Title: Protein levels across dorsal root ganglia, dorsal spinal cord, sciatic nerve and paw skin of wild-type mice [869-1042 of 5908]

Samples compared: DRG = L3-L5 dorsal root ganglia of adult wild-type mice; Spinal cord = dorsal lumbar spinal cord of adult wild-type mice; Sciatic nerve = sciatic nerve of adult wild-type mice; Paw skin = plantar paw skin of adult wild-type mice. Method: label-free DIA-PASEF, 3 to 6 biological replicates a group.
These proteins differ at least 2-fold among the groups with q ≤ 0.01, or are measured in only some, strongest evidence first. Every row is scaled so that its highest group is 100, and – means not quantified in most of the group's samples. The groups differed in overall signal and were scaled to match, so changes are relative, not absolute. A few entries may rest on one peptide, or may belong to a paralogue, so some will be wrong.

gene,DRG,Spinal cord,Sciatic nerve,Paw skin
Acsf2,34,100,38,14
Gsn,42,15,100,53
Nol3,99,26,100,10
Scrn3,39,79,100,16
Anp32b,45,15,44,100
Clic1,37,12,73,100
Palmd,43,15,100,82
Fgf12,46,100,20,11
Ablim2,27,100,66,13
Eif3l,44,16,15,100
Il33,9,100,54,–
Lxn,52,56,100,10
Alcam,35,100,38,12
Thbs1,39,10,100,37
Pafah2,13,10,17,100
Isca1,55,100,8,–
Niban1,100,16,66,89
Slc22a23,–,100,–,5
Pdcd11,13,5,–,100
Dzank1,100,61,12,–
Slc3a2,28,100,35,16
Gria3,8,100,–,6
Odr4,36,25,100,13
Enpep,33,20,100,15
Idh3a,28,100,28,11
Sri,37,44,100,11
Rpl34,53,17,15,100
Ids,100,10,14,42
Nlgn2/Nlgn3/Nlgn4l,–,100,10,–
Ppp4r1,38,9,31,100
Mmut,33,100,16,18
Clasp2,40,100,57,17
Cisd1,31,100,30,9
Crabp1,36,55,11,100
Hk2,11,5,36,100
Wdr37,40,100,35,15
Ldb3,2,2,80,100
Tuba8,60,100,61,9
Ndufs2,33,100,23,13
Ndufa5,24,100,13,10
Rapgef2,30,100,52,11
Zw10,27,27,14,100
Inpp1,44,67,100,15
Usp13,100,15,99,–
Srgap2,28,100,41,18
Slc44a2,57,30,100,14
Entpd2,37,13,100,14
Mrps34,60,100,12,44
Uqcr10,34,100,28,7
Fscn1,14,39,100,13
Chchd6,37,100,35,12
Nudt18,13,100,21,–
Itfg1,15,15,14,100
Rab33b,26,100,38,14
Tomm70,49,100,31,17
Prdx3,43,100,40,12
Dhx30,100,53,17,35
Tars3,100,29,17,12
Qdpr,23,100,38,14
Eif4e,34,16,11,100
Sgpl1,43,15,30,100
Dpp9,100,70,22,18
Gemin5,100,12,–,66
Rpl12,94,28,17,100
Bphl,16,100,19,17
Cnn2,23,14,100,73
Lrsam1,76,35,100,10
Ndufb5,34,100,10,14
Sntb2,74,17,100,57
Sh3glb2,38,100,33,14
Rtn3,66,100,38,15
Ecm1,9,–,74,100
Uqcrb,80,100,17,9
Kiaa0513,38,100,30,16
Brap,100,17,51,28
Csrp2,36,18,100,12
Mta2,25,20,15,100
H1-5,26,9,28,100
Itpr2,37,21,15,100
Rpl8,85,24,15,100
Tanc1,13,21,10,100
Pgs1,89,100,22,19
Htt,59,100,22,14
Stk39,82,100,79,13
Rpl32,35,22,8,100
Akr1e2,60,84,100,14
Efhd2,17,100,22,21
Ankib1,17,100,10,–
Fahd2,37,100,38,12
Moxd1,5,–,12,100
Vamp4,100,40,9,17
Nrxn3,5,100,–,–
Diaph1,15,18,55,100
Gamt,53,38,100,11
Rpl26,94,27,17,100
Dhx36,100,21,19,30
Acyp2,38,100,84,12
Pdzd8,60,100,34,13
Fstl1,100,17,55,15
Nfib,23,14,34,100
Hsd17b11,100,28,70,17
Atp1a3,19,100,12,13
Larp4b,60,33,15,100
Bcar3,49,12,100,–
Gatm,56,18,100,16
Tsc1,46,100,45,10
Afap1l2,20,–,100,11
FAM120A,84,20,23,100
Ces1c,20,4,100,28
Ndufa9,48,100,20,14
Gbp2,59,11,100,36
Ndufaf2,45,100,28,15
Arg1,–,–,3,100
Gnb5,20,100,16,–
Scai,10,100,–,–
Fkbp5,21,9,15,100
Glrx,10,88,40,100
Ppan,6,–,–,100
Myo1b,45,14,100,59
Magi1,49,100,100,16
Nol7,100,12,18,66
Txnrd2,86,100,53,15
Cluh,51,40,15,100
Eef1g,100,42,15,70
Rpl24,100,26,16,84
Serbp1,34,14,17,100
Myh9,38,18,100,89
Arfip2,40,100,14,19
Fmo5,61,13,100,73
Ybx1,56,9,34,100
Ctsb,100,24,31,15
P4ha1,48,15,100,47
Pdk2,28,100,34,9
Gprc5b,14,100,27,–
Rps6ka1,16,100,39,77
Hnrnpc,82,44,17,100
Nup188,29,20,14,100
G3bp1,60,16,24,100
Uqcc1,58,100,19,18
Clgn,100,26,8,–
Acsf3,65,100,54,16
Kctd8,27,100,12,–
Ndufc2,39,100,32,10
Mvp,59,18,98,100
Farsb,100,29,20,28
Notch2,11,–,100,44
Comtd1,48,100,52,12
Erlec1,100,60,17,38
Sik3,15,100,38,19
Jmy,13,16,14,100
Rhog,24,100,45,17
Efnb1,53,14,100,48
Nup210,100,68,12,24
Myo5a,53,100,65,17
Pnpt1,44,48,100,15
Sap18,16,12,–,100
Rcn2,31,100,22,17
Mrpl45,97,100,16,72
Vps37a,76,100,19,16
Rab27b,13,100,–,86
Ndrg3,52,100,21,16
Mtfr1l,17,100,22,15
Dhps,76,100,–,10
Fmnl2,49,49,100,16
Igh-3,46,6,100,48
Rpl21,100,23,14,91
Aimp1,100,18,21,40
Nudt2,25,100,95,17
Copz2,25,11,79,100
Xrcc5,34,13,52,100
Sync,100,12,84,–
Erc1,24,100,51,17
Fxr1,100,22,17,22
Iglon5,14,100,12,14